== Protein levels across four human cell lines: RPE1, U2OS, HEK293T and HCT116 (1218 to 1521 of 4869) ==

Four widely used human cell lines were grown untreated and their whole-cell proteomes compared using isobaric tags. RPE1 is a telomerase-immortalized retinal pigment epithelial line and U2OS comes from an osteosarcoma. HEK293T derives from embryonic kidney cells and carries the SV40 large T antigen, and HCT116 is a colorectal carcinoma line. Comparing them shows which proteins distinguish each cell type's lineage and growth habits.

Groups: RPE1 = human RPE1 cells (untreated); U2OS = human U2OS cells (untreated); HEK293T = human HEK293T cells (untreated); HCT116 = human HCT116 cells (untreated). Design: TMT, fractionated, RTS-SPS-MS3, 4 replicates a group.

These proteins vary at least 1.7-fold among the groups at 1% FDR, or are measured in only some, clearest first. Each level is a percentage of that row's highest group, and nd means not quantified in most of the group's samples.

* APOBEC3F | RPE1 = 14, U2OS = 100, HEK293T = 29, HCT116 = 81
* ITGA2 | RPE1 = 96, U2OS = 75, HEK293T = 25, HCT116 = 100
* SUN2 | RPE1 = 100, U2OS = 47, HEK293T = 25, HCT116 = 34
* PRPF40B | RPE1 = 50, U2OS = 100, HEK293T = 19, HCT116 = 47
* RAB31 | RPE1 = 55, U2OS = 100, HEK293T = 25, HCT116 = 27
* FAM83H | RPE1 = 30, U2OS = 37, HEK293T = 26, HCT116 = 100
* CASP8 | RPE1 = 35, U2OS = 100, HEK293T = 26, HCT116 = 89
* FAM83G | RPE1 = 74, U2OS = 54, HEK293T = 23, HCT116 = 100
* CAP1 | RPE1 = 100, U2OS = 70, HEK293T = 26, HCT116 = 42
* SNX19 | RPE1 = 100, U2OS = 57, HEK293T = 20, HCT116 = 64
* AGL | RPE1 = 28, U2OS = 35, HEK293T = 100, HCT116 = 61
* KIRREL1 | RPE1 = 100, U2OS = 77, HEK293T = 28, HCT116 = 33
* FYN | RPE1 = 90, U2OS = 35, HEK293T = 100, HCT116 = 22
* DOCK9 | RPE1 = 64, U2OS = 27, HEK293T = 48, HCT116 = 100
* TNFAIP8 | RPE1 = 100, U2OS = 24, HEK293T = 30, HCT116 = 43
* NFATC1 | RPE1 = 20, U2OS = 100, HEK293T = 59, HCT116 = 95
* NAB2 | RPE1 = 59, U2OS = 86, HEK293T = 25, HCT116 = 100
* IFT172 | RPE1 = 73, U2OS = 24, HEK293T = 100, HCT116 = 43
* ACAD11 | RPE1 = 52, U2OS = 21, HEK293T = 100, HCT116 = 46
* SCARB2 | RPE1 = 100, U2OS = 66, HEK293T = 25, HCT116 = 23
* MB21D2 | RPE1 = 53, U2OS = 100, HEK293T = 24, HCT116 = 30
* FLNB | RPE1 = 100, U2OS = 90, HEK293T = 29, HCT116 = 39
* ANLN | RPE1 = 86, U2OS = 100, HEK293T = 28, HCT116 = 42
* MAN2B2 | RPE1 = 100, U2OS = 30, HEK293T = 25, HCT116 = 52
* CD63 | RPE1 = 100, U2OS = 37, HEK293T = 22, HCT116 = 20
* ADAM9 | RPE1 = 100, U2OS = 42, HEK293T = 16, HCT116 = 52
* EPB41L2 | RPE1 = 27, U2OS = 100, HEK293T = 46, HCT116 = 37
* KCTD21 | RPE1 = 40, U2OS = 100, HEK293T = 39, HCT116 = 17
* CLN5 | RPE1 = 71, U2OS = 22, HEK293T = 100, HCT116 = 61
* TLN2 | RPE1 = 100, U2OS = 83, HEK293T = 34, HCT116 = 29
* NEK7 | RPE1 = 100, U2OS = 55, HEK293T = 33, HCT116 = 23
* RAB3A | RPE1 = 46, U2OS = 26, HEK293T = 90, HCT116 = 100
* FLOT1 | RPE1 = 100, U2OS = 60, HEK293T = 44, HCT116 = 27
* MGAT1 | RPE1 = 100, U2OS = 38, HEK293T = 28, HCT116 = 24
* ANXA4 | RPE1 = 100, U2OS = 77, HEK293T = 26, HCT116 = 94
* HELLS | RPE1 = 53, U2OS = 23, HEK293T = 100, HCT116 = 75
* SDSL | RPE1 = 48, U2OS = 76, HEK293T = 22, HCT116 = 100
* BAIAP2L1 | RPE1 = 26, U2OS = 81, HEK293T = 60, HCT116 = 100
* PSMC3IP | RPE1 = 61, U2OS = 21, HEK293T = 71, HCT116 = 100
* ITGA1 | RPE1 = 100, U2OS = 45, HEK293T = 52, HCT116 = 18
* GOLIM4 | RPE1 = 100, U2OS = 71, HEK293T = 74, HCT116 = 24
* SEPTIN4 | RPE1 = 44, U2OS = 100, HEK293T = 26, HCT116 = 27
* SIPA1L3 | RPE1 = 100, U2OS = 23, HEK293T = 30, HCT116 = 41
* ACVR1 | RPE1 = 90, U2OS = 100, HEK293T = 18, HCT116 = 79
* WIPF1 | RPE1 = 100, U2OS = 47, HEK293T = 61, HCT116 = 17
* FZD7 | RPE1 = 100, U2OS = 72, HEK293T = 16, HCT116 = 29
* LRRC8E | RPE1 = 100, U2OS = 59, HEK293T = 27, HCT116 = 73
* DOK1 | RPE1 = 100, U2OS = 60, HEK293T = 22, HCT116 = 41
* RTTN | RPE1 = 93, U2OS = 24, HEK293T = 67, HCT116 = 100
* PPM1F | RPE1 = 96, U2OS = 92, HEK293T = 100, HCT116 = 25
* UTRN | RPE1 = 100, U2OS = 78, HEK293T = 57, HCT116 = 27
* JAG1 | RPE1 = 100, U2OS = 54, HEK293T = 16, HCT116 = 83
* GALNT12 | RPE1 = 69, U2OS = 21, HEK293T = 52, HCT116 = 100
* GABARAPL2 | RPE1 = 25, U2OS = 43, HEK293T = 100, HCT116 = 40
* SLC7A5 | RPE1 = 73, U2OS = 100, HEK293T = 28, HCT116 = 86
* SCARB1 | RPE1 = 26, U2OS = 39, HEK293T = 41, HCT116 = 100
* PITRM1 | RPE1 = 100, U2OS = 29, HEK293T = 80, HCT116 = 43
* EML2 | RPE1 = 26, U2OS = 24, HEK293T = 31, HCT116 = 100
* FAM234B | RPE1 = 21, U2OS = 64, HEK293T = 66, HCT116 = 100
* HOMEZ | RPE1 = 34, U2OS = 15, HEK293T = 100, HCT116 = 45
* LIMD2 | RPE1 = 58, U2OS = 100, HEK293T = 74, HCT116 = 18
* RBCK1 | RPE1 = 100, U2OS = 62, HEK293T = 22, HCT116 = 63
* CTU2 | RPE1 = 27, U2OS = 41, HEK293T = 43, HCT116 = 100
* IDH2 | RPE1 = 100, U2OS = 19, HEK293T = 37, HCT116 = 25
* TAP1 | RPE1 = 100, U2OS = 93, HEK293T = 26, HCT116 = 76
* CYP20A1 | RPE1 = 100, U2OS = 52, HEK293T = 66, HCT116 = 27
* ASRGL1 | RPE1 = 21, U2OS = 62, HEK293T = 100, HCT116 = 90
* GATA6 | RPE1 = 98, U2OS = 20, HEK293T = 100, HCT116 = 27
* MDK | RPE1 = 9, U2OS = 53, HEK293T = 30, HCT116 = 100
* RIPOR1 | RPE1 = 100, U2OS = 66, HEK293T = 25, HCT116 = 36
* GK | RPE1 = 42, U2OS = 25, HEK293T = 100, HCT116 = 23
* MAP7D1 | RPE1 = 100, U2OS = 55, HEK293T = 27, HCT116 = 26
* ZNF724 | RPE1 = 71, U2OS = 21, HEK293T = 100, HCT116 = 85
* LDLR | RPE1 = 100, U2OS = 52, HEK293T = 19, HCT116 = 56
* CALU | RPE1 = 100, U2OS = 33, HEK293T = 22, HCT116 = 26
* TBC1D32 | RPE1 = 100, U2OS = 47, HEK293T = 21, HCT116 = 22
* ZBTB7B | RPE1 = 58, U2OS = 57, HEK293T = 25, HCT116 = 100
* DCAF1 | RPE1 = 26, U2OS = 74, HEK293T = 64, HCT116 = 100
* SCRN1 | RPE1 = 100, U2OS = 100, HEK293T = 26, HCT116 = 37
* CCM2 | RPE1 = 82, U2OS = 100, HEK293T = 25, HCT116 = 39
* SPRED1 | RPE1 = 93, U2OS = 37, HEK293T = 19, HCT116 = 100
* BAG3 | RPE1 = 100, U2OS = 57, HEK293T = 24, HCT116 = 65
* OBI1 | RPE1 = 34, U2OS = 24, HEK293T = 100, HCT116 = 34
* UGP2 | RPE1 = 60, U2OS = 100, HEK293T = 25, HCT116 = 25
* CORO7 | RPE1 = 45, U2OS = 87, HEK293T = 100, HCT116 = 28
* SEC31A | RPE1 = 100, U2OS = 65, HEK293T = 41, HCT116 = 28
* DOCK4 | RPE1 = 62, U2OS = 70, HEK293T = 100, HCT116 = 25
* SORD | RPE1 = 23, U2OS = 41, HEK293T = 35, HCT116 = 100
* LMF2 | RPE1 = 100, U2OS = 65, HEK293T = 36, HCT116 = 23
* SPATS2L | RPE1 = 100, U2OS = 84, HEK293T = 25, HCT116 = 94
* PAGR1 | RPE1 = 42, U2OS = 18, HEK293T = 100, HCT116 = 28
* ADAM15 | RPE1 = 66, U2OS = 26, HEK293T = 29, HCT116 = 100
* EEF1AKMT2 | RPE1 = 100, U2OS = 30, HEK293T = 22, HCT116 = 91
* H1-5 | RPE1 = 100, U2OS = 15, HEK293T = 13, HCT116 = 13
* GAB1 | RPE1 = 94, U2OS = 61, HEK293T = 100, HCT116 = 21
* PMS1 | RPE1 = 100, U2OS = 58, HEK293T = 25, HCT116 = 29
* STEAP3 | RPE1 = 100, U2OS = 77, HEK293T = 25, HCT116 = 24
* WARS2 | RPE1 = 37, U2OS = 67, HEK293T = 100, HCT116 = 20
* ABT1 | RPE1 = 27, U2OS = 50, HEK293T = 91, HCT116 = 100
* IFT57 | RPE1 = 70, U2OS = 21, HEK293T = 100, HCT116 = 47
* BAIAP2 | RPE1 = 34, U2OS = 68, HEK293T = 29, HCT116 = 100
* PAIP2B | RPE1 = 16, U2OS = 46, HEK293T = 100, HCT116 = 56
* GNAI1 | RPE1 = 22, U2OS = 34, HEK293T = 23, HCT116 = 100
* MTA1 | RPE1 = 48, U2OS = 30, HEK293T = 92, HCT116 = 100
* PYGL | RPE1 = 28, U2OS = 41, HEK293T = 100, HCT116 = 91
* SNTB1 | RPE1 = 100, U2OS = 24, HEK293T = 34, HCT116 = 22
* FHL3 | RPE1 = 72, U2OS = 100, HEK293T = 20, HCT116 = 34
* DNMT3B | RPE1 = 18, U2OS = 79, HEK293T = 100, HCT116 = 72
* GNPDA2 | RPE1 = 97, U2OS = 100, HEK293T = 24, HCT116 = 77
* TEAD3 | RPE1 = 84, U2OS = 100, HEK293T = 26, HCT116 = 72
* ABCC1 | RPE1 = 100, U2OS = 30, HEK293T = 41, HCT116 = 83
* PLCD3 | RPE1 = 42, U2OS = 100, HEK293T = 22, HCT116 = 65
* SLC4A7 | RPE1 = 100, U2OS = 30, HEK293T = 32, HCT116 = 32
* KATNAL1 | RPE1 = 100, U2OS = 57, HEK293T = 28, HCT116 = 26
* IFT80 | RPE1 = 100, U2OS = 26, HEK293T = 40, HCT116 = 54
* IMPACT | RPE1 = 84, U2OS = 25, HEK293T = 84, HCT116 = 100
* POLRMT | RPE1 = 28, U2OS = 43, HEK293T = 49, HCT116 = 100
* PBLD | RPE1 = 100, U2OS = 30, HEK293T = 40, HCT116 = 14
* SNX8 | RPE1 = 26, U2OS = 100, HEK293T = 23, HCT116 = 32
* ERI1 | RPE1 = 48, U2OS = 42, HEK293T = 29, HCT116 = 100
* ENPP4 | RPE1 = 26, U2OS = 96, HEK293T = 76, HCT116 = 100
* HOMER1 | RPE1 = 23, U2OS = 86, HEK293T = 100, HCT116 = 86
* HDAC8 | RPE1 = 26, U2OS = 50, HEK293T = 100, HCT116 = 36
* MBOAT7 | RPE1 = 97, U2OS = 100, HEK293T = 22, HCT116 = 43
* ESYT1 | RPE1 = 100, U2OS = 69, HEK293T = 31, HCT116 = 30
* GBA1 | RPE1 = 100, U2OS = 57, HEK293T = 37, HCT116 = 29
* B3GALT6 | RPE1 = 100, U2OS = 25, HEK293T = 81, HCT116 = 45
* PTPRG | RPE1 = 23, U2OS = 100, HEK293T = 40, HCT116 = 59
* EFNB1 | RPE1 = 25, U2OS = 100, HEK293T = 50, HCT116 = 53
* TRIP10 | RPE1 = 62, U2OS = 82, HEK293T = 27, HCT116 = 100
* FAM241B | RPE1 = 20, U2OS = 54, HEK293T = 81, HCT116 = 100
* CUL1 | RPE1 = 68, U2OS = 30, HEK293T = 100, HCT116 = 87
* SLC30A1 | RPE1 = 61, U2OS = 100, HEK293T = 23, HCT116 = 31
* ARPC5 | RPE1 = 100, U2OS = 40, HEK293T = 27, HCT116 = 25
* SMURF1 | RPE1 = 89, U2OS = 68, HEK293T = 27, HCT116 = 100
* PICALM | RPE1 = 100, U2OS = 51, HEK293T = 39, HCT116 = 28
* BCAP29 | RPE1 = 100, U2OS = 60, HEK293T = 20, HCT116 = 28
* TICAM1 | RPE1 = 100, U2OS = 63, HEK293T = 23, HCT116 = 90
* CDC42EP1 | RPE1 = 100, U2OS = 78, HEK293T = 35, HCT116 = 24
* IGF1R | RPE1 = 53, U2OS = 100, HEK293T = 73, HCT116 = 24
* DYNC2LI1 | RPE1 = 45, U2OS = 31, HEK293T = 100, HCT116 = 22
* HECW2 | RPE1 = 100, U2OS = 46, HEK293T = 31, HCT116 = 19
* ABHD10 | RPE1 = 25, U2OS = 23, HEK293T = 34, HCT116 = 100
* SQSTM1 | RPE1 = 100, U2OS = 38, HEK293T = 19, HCT116 = 49
* DSTN | RPE1 = 100, U2OS = 45, HEK293T = 18, HCT116 = 47
* CDK4 | RPE1 = 30, U2OS = 24, HEK293T = 100, HCT116 = 26
* FRYL | RPE1 = 100, U2OS = 93, HEK293T = 30, HCT116 = 62
* PSAT1 | RPE1 = 58, U2OS = 30, HEK293T = 76, HCT116 = 100
* TMEM65 | RPE1 = 52, U2OS = 100, HEK293T = 59, HCT116 = 24
* B4GALT1 | RPE1 = 100, U2OS = 42, HEK293T = 23, HCT116 = 38
* WRNIP1 | RPE1 = 28, U2OS = 30, HEK293T = 72, HCT116 = 100
* NKAP | RPE1 = 26, U2OS = 23, HEK293T = 100, HCT116 = 36
* BICRA | RPE1 = 76, U2OS = 25, HEK293T = 100, HCT116 = 72
* FZD6 | RPE1 = 89, U2OS = 96, HEK293T = 25, HCT116 = 100
* CLTCL1 | RPE1 = 100, U2OS = 65, HEK293T = 72, HCT116 = 21
* ZNFX1 | RPE1 = 100, U2OS = 86, HEK293T = 29, HCT116 = 89
* NKRF | RPE1 = 28, U2OS = 35, HEK293T = 100, HCT116 = 60
* XRCC4 | RPE1 = 43, U2OS = 28, HEK293T = 46, HCT116 = 100
* ARL6 | RPE1 = 32, U2OS = 46, HEK293T = 100, HCT116 = 23
* ANK2 | RPE1 = 88, U2OS = 56, HEK293T = 100, HCT116 = 23
* ASAP1 | RPE1 = 98, U2OS = 100, HEK293T = 27, HCT116 = 38
* PRPS1 | RPE1 = 70, U2OS = 27, HEK293T = 100, HCT116 = 51
* MMP15 | RPE1 = 21, U2OS = 45, HEK293T = 20, HCT116 = 100
* VPS13A | RPE1 = 88, U2OS = 63, HEK293T = 100, HCT116 = 28
* DCXR | RPE1 = 26, U2OS = 35, HEK293T = 75, HCT116 = 100
* DIAPH3 | RPE1 = 100, U2OS = 31, HEK293T = 47, HCT116 = 29
* TUFT1 | RPE1 = 100, U2OS = 100, HEK293T = 30, HCT116 = 22
* AGK | RPE1 = 29, U2OS = 28, HEK293T = 100, HCT116 = 46
* TGOLN2 | RPE1 = 100, U2OS = 60, HEK293T = 27, HCT116 = 33
* RBM47 | RPE1 = 20, U2OS = 38, HEK293T = 50, HCT116 = 100
* SPR | RPE1 = 29, U2OS = 91, HEK293T = 42, HCT116 = 100
* GPR108 | RPE1 = 100, U2OS = 44, HEK293T = 27, HCT116 = 55
* BLVRB | RPE1 = 36, U2OS = 100, HEK293T = 16, HCT116 = 33
* FKBP14 | RPE1 = 79, U2OS = 100, HEK293T = 50, HCT116 = 24
* ZNF385A | RPE1 = 25, U2OS = 31, HEK293T = 29, HCT116 = 100
* TRIR | RPE1 = 90, U2OS = 28, HEK293T = 100, HCT116 = 92
* MACROD1 | RPE1 = 27, U2OS = 33, HEK293T = 62, HCT116 = 100
* CD9 | RPE1 = 72, U2OS = 99, HEK293T = 23, HCT116 = 100
* DAPK1 | RPE1 = 100, U2OS = 49, HEK293T = 27, HCT116 = 44
* LAGE3 | RPE1 = 20, U2OS = 46, HEK293T = 100, HCT116 = 47
* PSAP | RPE1 = 100, U2OS = 58, HEK293T = 18, HCT116 = 29
* PNMA1 | RPE1 = 100, U2OS = 83, HEK293T = 88, HCT116 = 24
* TXLNG | RPE1 = 44, U2OS = 31, HEK293T = 100, HCT116 = 70
* KHDRBS3 | RPE1 = 52, U2OS = 100, HEK293T = 29, HCT116 = 30
* TBC1D5 | RPE1 = 100, U2OS = 54, HEK293T = 26, HCT116 = 53
* GALNT4 | RPE1 = 100, U2OS = 58, HEK293T = 41, HCT116 = 24
* TKFC | RPE1 = 31, U2OS = 44, HEK293T = 40, HCT116 = 100
* SIPA1L1 | RPE1 = 44, U2OS = 100, HEK293T = 29, HCT116 = 44
* WIPI1 | RPE1 = 100, U2OS = 87, HEK293T = 26, HCT116 = 56
* PODXL2 | RPE1 = 27, U2OS = 45, HEK293T = 100, HCT116 = 17
* AMMECR1 | RPE1 = 55, U2OS = 19, HEK293T = 100, HCT116 = 50
* TIGAR | RPE1 = 28, U2OS = 100, HEK293T = 48, HCT116 = 36
* ENTPD4 | RPE1 = 100, U2OS = 38, HEK293T = 22, HCT116 = 56
* GNAI2 | RPE1 = 100, U2OS = 74, HEK293T = 27, HCT116 = 50
* PHLDB1 | RPE1 = 100, U2OS = 84, HEK293T = 29, HCT116 = 32
* MAGEA11 | RPE1 = 15, U2OS = 100, HEK293T = 13, HCT116 = 15
* C1GALT1 | RPE1 = 100, U2OS = 53, HEK293T = 27, HCT116 = 28
* WDR37 | RPE1 = 100, U2OS = 24, HEK293T = 67, HCT116 = 58
* TTC9 | RPE1 = 23, U2OS = 100, HEK293T = 81, HCT116 = 46
* DCTPP1 | RPE1 = 32, U2OS = 25, HEK293T = 100, HCT116 = 87
* TRERF1 | RPE1 = 88, U2OS = 81, HEK293T = 27, HCT116 = 100
* RRAS | RPE1 = 100, U2OS = 79, HEK293T = 23, HCT116 = 50
* MTR | RPE1 = 60, U2OS = 37, HEK293T = 100, HCT116 = 28
* CNN3 | RPE1 = 86, U2OS = 100, HEK293T = 29, HCT116 = 32
* UCHL5 | RPE1 = 67, U2OS = 28, HEK293T = 100, HCT116 = 100
* ZBED1 | RPE1 = 96, U2OS = 26, HEK293T = 100, HCT116 = 57
* EPS8 | RPE1 = 100, U2OS = 40, HEK293T = 32, HCT116 = 81
* P3H4 | RPE1 = 100, U2OS = 52, HEK293T = 30, HCT116 = 31
* DDHD1 | RPE1 = 29, U2OS = 71, HEK293T = 55, HCT116 = 100
* NAV1 | RPE1 = 100, U2OS = 27, HEK293T = 32, HCT116 = 42
* RILPL1 | RPE1 = 100, U2OS = 29, HEK293T = 29, HCT116 = 37
* DNAJB4 | RPE1 = 73, U2OS = 100, HEK293T = 28, HCT116 = 88
* GAK | RPE1 = 72, U2OS = 28, HEK293T = 67, HCT116 = 100
* DTNA | RPE1 = 45, U2OS = 53, HEK293T = 100, HCT116 = 23
* LHPP | RPE1 = 29, U2OS = 69, HEK293T = 26, HCT116 = 100
* PTPN21 | RPE1 = 98, U2OS = 100, HEK293T = 31, HCT116 = 26
* NSUN5 | RPE1 = 28, U2OS = 44, HEK293T = 40, HCT116 = 100
* LIX1L | RPE1 = 100, U2OS = 50, HEK293T = 51, HCT116 = 23
* TACC2 | RPE1 = 100, U2OS = 36, HEK293T = 23, HCT116 = 83
* RHEB | RPE1 = 100, U2OS = 29, HEK293T = 55, HCT116 = 53
* NXN | RPE1 = 28, U2OS = 32, HEK293T = 52, HCT116 = 100
* RAD50 | RPE1 = 79, U2OS = 51, HEK293T = 100, HCT116 = 31
* AKAP1 | RPE1 = 30, U2OS = 35, HEK293T = 100, HCT116 = 42
* MSI2 | RPE1 = 23, U2OS = 47, HEK293T = 85, HCT116 = 100
* EPDR1 | RPE1 = 48, U2OS = 100, HEK293T = 16, HCT116 = 38
* KBTBD8 | RPE1 = 32, U2OS = 22, HEK293T = 100, HCT116 = 36
* SLC25A17 | RPE1 = 61, U2OS = 89, HEK293T = 100, HCT116 = 28
* TSPO | RPE1 = 100, U2OS = 81, HEK293T = 27, HCT116 = 51
* HPS3 | RPE1 = 100, U2OS = 31, HEK293T = 66, HCT116 = 60
* SMURF2 | RPE1 = 70, U2OS = 67, HEK293T = 23, HCT116 = 100
* SH3PXD2B | RPE1 = 29, U2OS = 85, HEK293T = 66, HCT116 = 100
* ANKRD44 | RPE1 = 100, U2OS = 60, HEK293T = 25, HCT116 = 23
* DIS3 | RPE1 = 31, U2OS = 31, HEK293T = 100, HCT116 = 48
* PLGRKT | RPE1 = 100, U2OS = 85, HEK293T = 38, HCT116 = 24
* GALNT6 | RPE1 = 19, U2OS = 75, HEK293T = 42, HCT116 = 100
* MDN1 | RPE1 = 30, U2OS = 47, HEK293T = 100, HCT116 = 62
* PLCD1 | RPE1 = 88, U2OS = 100, HEK293T = 21, HCT116 = 37
* CUL7 | RPE1 = 100, U2OS = 59, HEK293T = 48, HCT116 = 29
* EP300 | RPE1 = 65, U2OS = 100, HEK293T = 57, HCT116 = 29
* ACTR3 | RPE1 = 100, U2OS = 48, HEK293T = 31, HCT116 = 40
* MED13L | RPE1 = 29, U2OS = 40, HEK293T = 32, HCT116 = 100
* GNA12 | RPE1 = 76, U2OS = 100, HEK293T = 30, HCT116 = 35
* DDX59 | RPE1 = 44, U2OS = 28, HEK293T = 100, HCT116 = 52
* UNC93B1 | RPE1 = 45, U2OS = 59, HEK293T = 26, HCT116 = 100
* MAN2A2 | RPE1 = 100, U2OS = 47, HEK293T = 25, HCT116 = 25
* ITPRIP | RPE1 = 100, U2OS = 67, HEK293T = 28, HCT116 = 35
* STEEP1 | RPE1 = 29, U2OS = 35, HEK293T = 100, HCT116 = 66
* DGAT1 | RPE1 = 48, U2OS = 100, HEK293T = 27, HCT116 = 74
* C8orf82 | RPE1 = 27, U2OS = 100, HEK293T = 34, HCT116 = 60
* PRR11 | RPE1 = 52, U2OS = 100, HEK293T = 28, HCT116 = 37
* ERCC6 | RPE1 = 100, U2OS = 32, HEK293T = 36, HCT116 = 28
* DENND4A | RPE1 = 46, U2OS = 71, HEK293T = 100, HCT116 = 29
* PLD1 | RPE1 = 60, U2OS = 100, HEK293T = 38, HCT116 = 27
* HLA-B | RPE1 = 100, U2OS = 28, HEK293T = 34, HCT116 = 43
* TMEM106B | RPE1 = 100, U2OS = 42, HEK293T = 21, HCT116 = 23
* S100A13 | RPE1 = 100, U2OS = 32, HEK293T = 23, HCT116 = 45
* ECI2 | RPE1 = 100, U2OS = 30, HEK293T = 22, HCT116 = 23
* ETFDH | RPE1 = 72, U2OS = 31, HEK293T = 100, HCT116 = 37
* ANGEL1 | RPE1 = 25, U2OS = 45, HEK293T = 90, HCT116 = 100
* NACC2 | RPE1 = 100, U2OS = 63, HEK293T = 28, HCT116 = 79
* FAM193B | RPE1 = 40, U2OS = 23, HEK293T = 100, HCT116 = 43
* TTYH3 | RPE1 = 89, U2OS = 100, HEK293T = 36, HCT116 = 24
* MTAP | RPE1 = 52, U2OS = 30, HEK293T = 25, HCT116 = 100
* METTL26 | RPE1 = 100, U2OS = 32, HEK293T = 18, HCT116 = 17
* FGD1 | RPE1 = 100, U2OS = 40, HEK293T = 52, HCT116 = 23
* ZNF280C | RPE1 = 30, U2OS = 41, HEK293T = 100, HCT116 = 79
* REXO2 | RPE1 = 52, U2OS = 100, HEK293T = 28, HCT116 = 38
* CCDC138 | RPE1 = 18, U2OS = 23, HEK293T = 100, HCT116 = 24
* ALDH5A1 | RPE1 = 28, U2OS = 39, HEK293T = 100, HCT116 = 32
* ARHGAP35 | RPE1 = 100, U2OS = 39, HEK293T = 41, HCT116 = 33
* USP3 | RPE1 = 31, U2OS = 92, HEK293T = 28, HCT116 = 100
* GPD2 | RPE1 = 83, U2OS = 57, HEK293T = 33, HCT116 = 100
* ZNF629 | RPE1 = 42, U2OS = 28, HEK293T = 100, HCT116 = 70
* ZNF483 | RPE1 = 27, U2OS = 18, HEK293T = 100, HCT116 = 54
* GAN | RPE1 = 29, U2OS = 75, HEK293T = 46, HCT116 = 100
* L3MBTL3 | RPE1 = 22, U2OS = 26, HEK293T = 39, HCT116 = 100
* GLS | RPE1 = 59, U2OS = 100, HEK293T = 37, HCT116 = 33
* MPI | RPE1 = 32, U2OS = 29, HEK293T = 100, HCT116 = 34
* FOXJ3 | RPE1 = 57, U2OS = 28, HEK293T = 57, HCT116 = 100
* RGS10 | RPE1 = 86, U2OS = 23, HEK293T = 30, HCT116 = 100
* DECR1 | RPE1 = 100, U2OS = 70, HEK293T = 29, HCT116 = 62
* GSN | RPE1 = 54, U2OS = 100, HEK293T = 21, HCT116 = 47
* NHERF2 | RPE1 = 100, U2OS = 37, HEK293T = 31, HCT116 = 42
* GSR | RPE1 = 40, U2OS = 49, HEK293T = 31, HCT116 = 100
* MSRA | RPE1 = 100, U2OS = 74, HEK293T = 29, HCT116 = 51
* TXNDC9 | RPE1 = 100, U2OS = 99, HEK293T = 45, HCT116 = 22
* COQ8B | RPE1 = 28, U2OS = 100, HEK293T = 38, HCT116 = 36
* CTPS2 | RPE1 = 90, U2OS = 31, HEK293T = 100, HCT116 = 72
* MALT1 | RPE1 = 44, U2OS = 43, HEK293T = 30, HCT116 = 100
* TARS3 | RPE1 = 30, U2OS = 74, HEK293T = 100, HCT116 = 50
* AKR1B1 | RPE1 = 76, U2OS = 86, HEK293T = 100, HCT116 = 25
* APBB2 | RPE1 = 100, U2OS = 100, HEK293T = 30, HCT116 = 89
* CHST14 | RPE1 = 100, U2OS = 36, HEK293T = 32, HCT116 = 33
* AKAP11 | RPE1 = 100, U2OS = 31, HEK293T = 52, HCT116 = 70
* MYO10 | RPE1 = 100, U2OS = 23, HEK293T = 24, HCT116 = 41
* PON2 | RPE1 = 100, U2OS = 84, HEK293T = 28, HCT116 = 48
* TIPIN | RPE1 = 37, U2OS = 29, HEK293T = 100, HCT116 = 68
* RHOBTB3 | RPE1 = 65, U2OS = 100, HEK293T = 26, HCT116 = 71
* SUCO | RPE1 = 100, U2OS = 39, HEK293T = 34, HCT116 = 26
* CDK17 | RPE1 = 100, U2OS = 31, HEK293T = 38, HCT116 = 36
* ABCF2 | RPE1 = 65, U2OS = 31, HEK293T = 100, HCT116 = 84
* ISL2 | RPE1 = 20, U2OS = 44, HEK293T = 100, HCT116 = 40
* PTPN18 | RPE1 = 22, U2OS = 100, HEK293T = 55, HCT116 = 43
* CNDP2 | RPE1 = 59, U2OS = 100, HEK293T = 30, HCT116 = 57